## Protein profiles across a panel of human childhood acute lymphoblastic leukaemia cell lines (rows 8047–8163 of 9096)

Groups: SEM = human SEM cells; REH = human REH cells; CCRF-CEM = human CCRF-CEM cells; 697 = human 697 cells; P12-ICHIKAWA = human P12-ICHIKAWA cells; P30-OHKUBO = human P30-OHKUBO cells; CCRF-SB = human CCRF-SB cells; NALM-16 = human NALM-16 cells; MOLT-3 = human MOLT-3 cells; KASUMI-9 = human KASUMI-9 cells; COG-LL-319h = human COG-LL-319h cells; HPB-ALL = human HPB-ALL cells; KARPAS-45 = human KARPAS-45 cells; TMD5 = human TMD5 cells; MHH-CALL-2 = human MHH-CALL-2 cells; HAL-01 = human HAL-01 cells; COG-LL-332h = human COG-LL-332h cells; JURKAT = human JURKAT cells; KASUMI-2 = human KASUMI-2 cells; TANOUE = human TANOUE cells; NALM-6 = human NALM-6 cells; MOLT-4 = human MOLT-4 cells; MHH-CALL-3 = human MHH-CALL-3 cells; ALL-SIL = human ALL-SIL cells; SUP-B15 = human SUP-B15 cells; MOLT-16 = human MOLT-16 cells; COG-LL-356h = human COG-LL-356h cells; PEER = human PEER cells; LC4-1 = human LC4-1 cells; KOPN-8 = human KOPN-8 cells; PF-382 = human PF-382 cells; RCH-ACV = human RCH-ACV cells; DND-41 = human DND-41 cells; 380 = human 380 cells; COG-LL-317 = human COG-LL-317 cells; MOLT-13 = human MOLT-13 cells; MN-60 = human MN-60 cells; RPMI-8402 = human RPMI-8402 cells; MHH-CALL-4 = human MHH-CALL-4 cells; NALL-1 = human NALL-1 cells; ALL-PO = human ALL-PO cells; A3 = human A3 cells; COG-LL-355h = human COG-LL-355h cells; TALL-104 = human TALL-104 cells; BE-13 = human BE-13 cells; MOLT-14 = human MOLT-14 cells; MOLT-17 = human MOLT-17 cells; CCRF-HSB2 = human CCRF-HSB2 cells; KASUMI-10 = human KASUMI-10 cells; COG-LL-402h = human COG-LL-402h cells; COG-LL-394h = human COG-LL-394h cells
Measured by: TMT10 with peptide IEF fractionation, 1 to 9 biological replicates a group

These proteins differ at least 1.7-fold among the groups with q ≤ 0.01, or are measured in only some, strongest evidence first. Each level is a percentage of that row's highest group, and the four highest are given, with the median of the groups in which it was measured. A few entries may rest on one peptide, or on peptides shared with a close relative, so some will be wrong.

Periodic tryptophan protein 1 homolog (PWP1) — MN-60 (100), ALL-PO (85), JURKAT (82), 697 (78), median of 51 (65)
Poly [ADP-ribose] polymerase tankyrase-1 (TNKS) — RCH-ACV (100), A3 (91), JURKAT (91), 697 (86), median of 51 (66)
Proteasome subunit beta type-2 (PSMB2) — MN-60 (100), MOLT-14 (96), DND-41 (96), COG-LL-356h (94), median of 51 (79)
RCC1 domain-containing protein 1 (RCCD1) — HPB-ALL (100), P12-ICHIKAWA (94), MOLT-14 (90), TANOUE (89), median of 51 (74)
Zinc transporter 7 (SLC30A7) — BE-13 (100), CCRF-CEM (80), PEER (77), MOLT-16 (76), median of 51 (53)
MRN complex interacting protein (MRNIP) — NALM-16 (100), MHH-CALL-2 (92), COG-LL-319h (84), COG-LL-402h (81), median of 30 (49)
DEAD-box helicase 3 X-linked (DDX3X) — MOLT-16 (100), TANOUE (97), JURKAT (91), MOLT-17 (87), median of 51 (70)
Bleomycin hydrolase (BLMH) — ALL-PO (100), BE-13 (97), COG-LL-394h (92), REH (91), median of 51 (76)
novel protein (AC118553.2) — BE-13 (100), CCRF-CEM (78), CCRF-HSB2 (78), COG-LL-317 (70), median of 51 (50)
Syntaxin-16 (STX16) — TALL-104 (100), DND-41 (100), KARPAS-45 (82), NALM-6 (81), median of 51 (66)
Heterogeneous nuclear ribonucleoprotein A1 (HNRNPA1) — KARPAS-45 (100), MOLT-14 (98), REH (98), COG-LL-402h (98), median of 51 (85)
mRNA turnover protein 4 homolog (MRTO4) — ALL-PO (100), TANOUE (100), SEM (92), HPB-ALL (91), median of 51 (76)
Protein FAM3A (FAM3A) — KASUMI-10 (100), MOLT-17 (87), MOLT-16 (79), PEER (77), median of 51 (52)
Charged multivesicular body protein 1a (CHMP1A) — JURKAT (100), COG-LL-402h (99), DND-41 (99), P12-ICHIKAWA (97), median of 51 (86)
Ribosome quality control complex subunit NEMF (NEMF) — MN-60 (100), NALM-16 (99), MOLT-16 (97), MOLT-14 (91), median of 51 (75)
Post-GPI attachment to proteins factor 6 (PGAP6) — TALL-104 (100), MHH-CALL-2 (69), CCRF-HSB2 (63), NALM-16 (62), median of 51 (47)
Ras-related protein Rab-15 (RAB15) — CCRF-HSB2 (100), BE-13 (71), COG-LL-402h (61), TALL-104 (60), median of 51 (46)
solute carrier family 25 member 11 (SLC25A11) — TALL-104 (100), COG-LL-355h (92), COG-LL-394h (88), TMD5 (75), median of 51 (56)
Uracil phosphoribosyltransferase homolog (UPRT) — KARPAS-45 (100), BE-13 (93), P12-ICHIKAWA (93), KASUMI-10 (89), median of 51 (66)
Mitochondrial import receptor subunit TOM22 homolog (TOMM22) — MN-60 (100), ALL-PO (96), 697 (88), TANOUE (81), median of 51 (64)
Serine/threonine-protein kinase Nek2 (NEK2) — MHH-CALL-3 (100), MOLT-16 (93), TANOUE (93), MOLT-17 (92), median of 51 (74)
BolA-like protein 3 (BOLA3) — TALL-104 (100), CCRF-SB (88), MOLT-17 (85), COG-LL-356h (84), median of 51 (70)
NADH dehydrogenase [ubiquinone] 1 subunit C1, mitochondrial (NDUFC1) — MHH-CALL-4 (100), MOLT-13 (100), MOLT-14 (98), COG-LL-355h (97), median of 51 (74)
zinc finger SWIM-type containing 1 (ZSWIM1) — CCRF-CEM (100), MOLT-16 (94), HPB-ALL (94), TANOUE (92), median of 51 (81)
Golgi pH regulator A (GPR89A) — ALL-PO (100), MN-60 (86), TANOUE (85), ALL-SIL (78), median of 51 (61)
ERCC excision repair 8, CSA ubiquitin ligase complex subunit (ERCC8) — HPB-ALL (100), TANOUE (93), DND-41 (93), 697 (90), median of 51 (71)
Protein-tyrosine sulfotransferase 2 (TPST2) — P30-OHKUBO (100), MOLT-17 (96), TALL-104 (87), MOLT-14 (84), median of 51 (60)
WD repeat-containing protein 13 (WDR13) — ALL-PO (100), KASUMI-10 (93), TANOUE (87), NALM-16 (82), median of 51 (64)
Zinc finger protein 672 (ZNF672) — 380 (100), MHH-CALL-3 (96), COG-LL-319h (83), COG-LL-394h (81), median of 51 (48)
Pyrroline-5-carboxylate reductase 3 (PYCR3) — KASUMI-10 (100), SUP-B15 (92), COG-LL-394h (90), ALL-PO (90), median of 51 (62)
Lysine-specific demethylase 3B (KDM3B) — SUP-B15 (100), NALL-1 (97), RCH-ACV (94), MOLT-14 (93), median of 51 (80)
GTP-binding protein 2 (GTPBP2) — HPB-ALL (100), COG-LL-319h (97), ALL-PO (95), MHH-CALL-3 (90), median of 51 (71)
KxDL motif containing 1 (KXD1) — TALL-104 (100), KASUMI-10 (90), COG-LL-356h (76), KASUMI-2 (74), median of 51 (59)
AKT-interacting protein (AKTIP) — KOPN-8 (100), TALL-104 (96), COG-LL-317 (80), NALM-16 (80), median of 51 (63)
E3 ubiquitin-protein ligase Praja-2 (PJA2) — MOLT-16 (100), JURKAT (89), P30-OHKUBO (87), CCRF-CEM (85), median of 51 (67)
Ankyrin repeat and SOCS box protein 3 (ASB3) — JURKAT (100), KARPAS-45 (84), NALM-6 (78), TANOUE (77), median of 51 (56)
Protein fem-1 homolog A (FEM1A) — A3 (100), PF-382 (75), NALM-6 (71), ALL-PO (70), median of 51 (57)
Coronin-7 (CORO7) — SUP-B15 (100), COG-LL-394h (97), MOLT-17 (89), TALL-104 (78), median of 46 (53)
ATP synthase F(1) complex subunit beta, mitochondrial (ATP5F1B) — MN-60 (100), COG-LL-355h (93), BE-13 (89), MOLT-13 (89), median of 51 (78)
Ubiquitin-like modifier-activating enzyme 5 (UBA5) — PEER (100), DND-41 (98), CCRF-HSB2 (94), MN-60 (92), median of 51 (77)
Small ribosomal subunit protein eS19 (RPS19) — MN-60 (100), TANOUE (90), 697 (90), MOLT-16 (88), median of 51 (71)
Lysine-specific demethylase 6B (KDM6B) — COG-LL-317 (100), MOLT-14 (99), MOLT-16 (90), KARPAS-45 (89), median of 51 (64)
zinc finger protein 446 (ZNF446) — PF-382 (100), HPB-ALL (97), MHH-CALL-4 (90), MHH-CALL-2 (88), median of 51 (66)
Dolichol-phosphate mannosyltransferase subunit 3 (DPM3) — COG-LL-394h (100), TALL-104 (94), MHH-CALL-3 (92), KARPAS-45 (91), median of 51 (76)
Large ribosomal subunit protein eL15 (RPL15) — MN-60 (100), 697 (90), COG-LL-356h (85), MOLT-16 (84), median of 51 (68)
SATB homeobox 1 (SATB1) — HPB-ALL (100), JURKAT (74), COG-LL-332h (60), MOLT-4 (56), median of 23 (31)
Kinesin-like protein KIF23 (KIF23) — MHH-CALL-2 (100), MOLT-3 (96), LC4-1 (95), KARPAS-45 (88), median of 51 (57)
Protein max (MAX) — NALM-16 (100), COG-LL-319h (80), COG-LL-355h (77), KASUMI-9 (73), median of 51 (53)
Histone H1.5 (H1-5) — 380 (100), COG-LL-319h (100), NALL-1 (97), MHH-CALL-2 (95), median of 51 (76)
Histone-lysine N-methyltransferase SUV39H1 (SUV39H1) — MHH-CALL-3 (100), DND-41 (93), RPMI-8402 (92), 697 (87), median of 51 (70)
LPS responsive beige-like anchor protein (LRBA) — CCRF-SB (100), RPMI-8402 (83), P12-ICHIKAWA (79), COG-LL-356h (77), median of 51 (55)
Armadillo repeat-containing protein 5 (ARMC5) — JURKAT (100), TANOUE (97), KASUMI-10 (93), SEM (90), median of 51 (68)
BET1 homolog (BET1) — PEER (100), SEM (93), MN-60 (87), MOLT-3 (87), median of 51 (68)
Mitochondrial import inner membrane translocase subunit Tim17-A (TIMM17A) — 697 (100), A3 (98), KARPAS-45 (83), MN-60 (70), median of 51 (48)
Guided entry of tail-anchored proteins factor 1 (GET1) — MOLT-14 (100), BE-13 (89), RPMI-8402 (82), MOLT-13 (82), median of 51 (67)
Kinetochore-associated protein DSN1 homolog (DSN1) — COG-LL-319h (100), TMD5 (93), PF-382 (91), MHH-CALL-3 (91), median of 51 (74)
F-box only protein 38 (FBXO38) — COG-LL-394h (100), REH (85), MN-60 (84), COG-LL-402h (83), median of 51 (56)
Twisted gastrulation protein homolog 1 (TWSG1) — NALM-16 (100), CCRF-HSB2 (99), MHH-CALL-2 (94), CCRF-SB (93), median of 51 (67)
THUMP domain-containing protein 1 (THUMPD1) — COG-LL-394h (100), COG-LL-355h (93), DND-41 (93), MHH-CALL-4 (90), median of 51 (67)
General transcription factor II-I (GTF2I) — COG-LL-402h (100), 380 (96), SEM (80), PEER (79), median of 48 (48)
novel protein (AL021546.1) — KOPN-8 (100), TANOUE (93), LC4-1 (91), P30-OHKUBO (88), median of 51 (74)
Cholinephosphotransferase 1 (CHPT1) — TANOUE (100), SEM (93), KASUMI-10 (82), KARPAS-45 (76), median of 26 (51)
FAD-linked sulfhydryl oxidase ALR (GFER) — COG-LL-394h (100), MN-60 (94), TALL-104 (91), A3 (88), median of 51 (64)
Ankyrin repeat domain-containing protein 17 (ANKRD17) — RPMI-8402 (100), ALL-PO (91), HPB-ALL (91), A3 (91), median of 51 (77)
transmembrane protein 208 (TMEM208) — A3 (100), TALL-104 (99), JURKAT (90), TANOUE (89), median of 51 (71)
Integrator complex assembly factor WDR73 (WDR73) — JURKAT (100), A3 (99), MN-60 (86), ALL-SIL (83), median of 51 (63)
E3 ubiquitin-protein ligase RNF113A (RNF113A) — KASUMI-10 (100), ALL-PO (94), HPB-ALL (90), 380 (78), median of 51 (65)
Zinc finger protein 490 (ZNF490) — COG-LL-402h (100), REH (79), P30-OHKUBO (77), KOPN-8 (73), median of 51 (64)
Unhealthy ribosome biogenesis protein 2 homolog (URB2) — ALL-PO (100), MN-60 (94), TANOUE (92), 697 (90), median of 51 (74)
novel protein (AC245033.1) — MN-60 (100), 697 (90), CCRF-SB (84), MOLT-16 (84), median of 51 (68)
novel protein (AL035461.4) — CCRF-CEM (100), KARPAS-45 (92), P12-ICHIKAWA (91), SEM (88), median of 51 (70)
Heat shock factor-binding protein 1 (HSBP1) — JURKAT (100), CCRF-CEM (93), BE-13 (86), ALL-SIL (81), median of 51 (66)
Homeodomain-interacting protein kinase 3 (HIPK3) — KASUMI-10 (100), KOPN-8 (93), KARPAS-45 (89), MHH-CALL-4 (81), median of 51 (57)
Ubiquitin carboxyl-terminal hydrolase 47 (USP47) — TALL-104 (100), P12-ICHIKAWA (93), KARPAS-45 (90), COG-LL-394h (90), median of 51 (66)
Centromere protein L (CENPL) — MHH-CALL-3 (100), REH (97), 380 (97), HPB-ALL (93), median of 51 (78)
YY1-associated protein 1 (YY1AP1) — KARPAS-45 (100), COG-LL-319h (90), NALL-1 (89), TANOUE (86), median of 51 (71)
WAS/WASL-interacting protein family member 2 (WIPF2) — TANOUE (100), JURKAT (98), SEM (91), KARPAS-45 (86), median of 51 (63)
Serine/threonine-protein phosphatase 2A regulatory subunit B'' subunit gamma (PPP2R3C) — COG-LL-319h (100), MHH-CALL-3 (97), HPB-ALL (97), TANOUE (88), median of 51 (76)
N-lysine methyltransferase KMT5A (KMT5A) — KOPN-8 (100), P30-OHKUBO (95), MHH-CALL-2 (94), 697 (90), median of 51 (70)
Cytoskeleton-associated protein 2 (CKAP2) — SUP-B15 (100), MHH-CALL-3 (98), HPB-ALL (98), CCRF-CEM (89), median of 51 (64)
Uncharacterized protein C15orf61 (C15orf61) — TANOUE (100), A3 (95), 697 (94), ALL-PO (93), median of 51 (65)
Tight junction-associated protein 1 (TJAP1) — TALL-104 (100), BE-13 (90), HPB-ALL (90), PF-382 (89), median of 51 (77)
Nuclear factor NF-kappa-B p100 subunit (NFKB2) — TALL-104 (100), CCRF-SB (94), MN-60 (61), SUP-B15 (40), median of 26 (30)
Large ribosomal subunit protein uL29 (RPL35) — MN-60 (100), 697 (90), COG-LL-356h (86), CCRF-SB (86), median of 51 (67)
DNA primase subunit 2 (PRIM2) — MOLT-3 (100), MOLT-4 (98), HPB-ALL (98), PEER (97), median of 51 (81)
Eukaryotic translation initiation factor 4E-binding protein 1 (EIF4EBP1) — RPMI-8402 (100), NALM-6 (94), DND-41 (89), SUP-B15 (88), median of 51 (72)
Ubiquinol-cytochrome c reductase complex assembly factor 6 (UQCC6) — KARPAS-45 (100), CCRF-CEM (98), MOLT-14 (97), RPMI-8402 (93), median of 51 (78)
Large ribosomal subunit protein mL54 (MRPL54) — MN-60 (100), MOLT-14 (96), MOLT-13 (88), COG-LL-394h (85), median of 51 (74)
Bombesin receptor-activated protein C6orf89 (C6orf89) — ALL-SIL (100), P12-ICHIKAWA (87), A3 (82), 697 (81), median of 51 (59)
Syntaxin-6 (STX6) — CCRF-SB (100), COG-LL-317 (94), COG-LL-356h (92), KASUMI-10 (90), median of 51 (68)
UBX domain-containing protein 4 (UBXN4) — DND-41 (100), BE-13 (88), COG-LL-394h (86), NALL-1 (85), median of 51 (65)
Tetratricopeptide repeat protein 4 (TTC4) — A3 (100), JURKAT (97), TANOUE (90), BE-13 (89), median of 51 (71)
transmembrane protein 138 (TMEM138) — A3 (100), CCRF-SB (100), TALL-104 (94), MOLT-17 (73), median of 32 (53)
BRISC and BRCA1-A complex member 2 (BABAM2) — TALL-104 (100), KASUMI-10 (96), TMD5 (95), DND-41 (94), median of 51 (77)
Plasmanylethanolamine desaturase 1 (PEDS1) — TALL-104 (100), CCRF-CEM (97), ALL-PO (94), RPMI-8402 (85), median of 51 (56)
MAP kinase-activating death domain protein (MADD) — JURKAT (100), TALL-104 (97), MHH-CALL-2 (96), KOPN-8 (92), median of 51 (64)
Dual specificity protein phosphatase 19 (DUSP19) — 380 (100), SEM (92), PF-382 (90), COG-LL-394h (76), median of 51 (51)
calcium/calmodulin dependent protein kinase II gamma (CAMK2G) — COG-LL-394h (100), NALL-1 (100), COG-LL-355h (83), RPMI-8402 (81), median of 51 (51)
Zinc finger protein 841 (ZNF841) — 697 (100), KASUMI-9 (99), HAL-01 (98), COG-LL-402h (95), median of 36 (45)
Cip1-interacting zinc finger protein (CIZ1) — RCH-ACV (100), DND-41 (98), MHH-CALL-3 (98), KOPN-8 (96), median of 51 (82)
Protrudin (ZFYVE27) — RPMI-8402 (100), PEER (88), BE-13 (85), MOLT-13 (78), median of 51 (62)
STE20-related kinase adapter protein beta (STRADB) — 697 (100), BE-13 (95), P30-OHKUBO (90), PEER (90), median of 51 (66)
RANBP2-like and GRIP domain-containing protein 5/6 (RGPD5) — NALM-16 (100), MOLT-3 (50), P12-ICHIKAWA (46), REH (45), median of 8 (25)
E3 ubiquitin-protein ligase E3D (UBE3D) — TANOUE (100), JURKAT (89), PEER (80), SEM (77), median of 51 (58)
p21-activated protein kinase-interacting protein 1 (PAK1IP1) — ALL-PO (100), TANOUE (93), PEER (92), MOLT-4 (89), median of 51 (74)
Acyl-CoA dehydrogenase family member 10 (ACAD10) — KASUMI-10 (100), SUP-B15 (99), RCH-ACV (96), COG-LL-356h (92), median of 51 (63)
BOS complex subunit NOMO3 (NOMO3) — MOLT-13 (100), COG-LL-317 (91), REH (89), NALL-1 (88), median of 22 (64)
Histone acetyltransferase KAT5 (KAT5) — MHH-CALL-3 (100), COG-LL-394h (99), COG-LL-319h (94), MHH-CALL-4 (91), median of 51 (78)
Large ribosomal subunit protein bL20m (MRPL20) — MN-60 (100), COG-LL-356h (88), MHH-CALL-4 (82), KASUMI-10 (81), median of 51 (66)
Mitogen-activated protein kinase kinase kinase 11 (MAP3K11) — MHH-CALL-4 (100), SUP-B15 (97), TMD5 (97), COG-LL-355h (91), median of 51 (72)
Ras-related protein Rab-21 (RAB21) — COG-LL-355h (100), COG-LL-356h (93), NALM-16 (92), NALM-6 (90), median of 51 (79)
Ribonuclease 3 (DROSHA) — HPB-ALL (100), A3 (93), KARPAS-45 (91), MOLT-3 (89), median of 51 (75)
Chitobiosyldiphosphodolichol beta-mannosyltransferase (ALG1) — A3 (100), TALL-104 (97), KARPAS-45 (94), SEM (93), median of 51 (73)
Cytochrome c oxidase subunit 8A, mitochondrial (COX8A) — KASUMI-10 (100), CCRF-HSB2 (100), MOLT-13 (94), COG-LL-402h (89), median of 51 (69)
TP53-binding protein 1 (TP53BP1) — COG-LL-402h (100), MOLT-14 (87), COG-LL-355h (79), MN-60 (76), median of 51 (47)
Proteasome subunit alpha type-7 (PSMA7) — COG-LL-394h (100), TALL-104 (83), DND-41 (83), ALL-PO (79), median of 51 (61)
NAD-dependent protein deacylase sirtuin-6 (SIRT6) — KARPAS-45 (100), PEER (98), ALL-PO (97), BE-13 (97), median of 51 (82)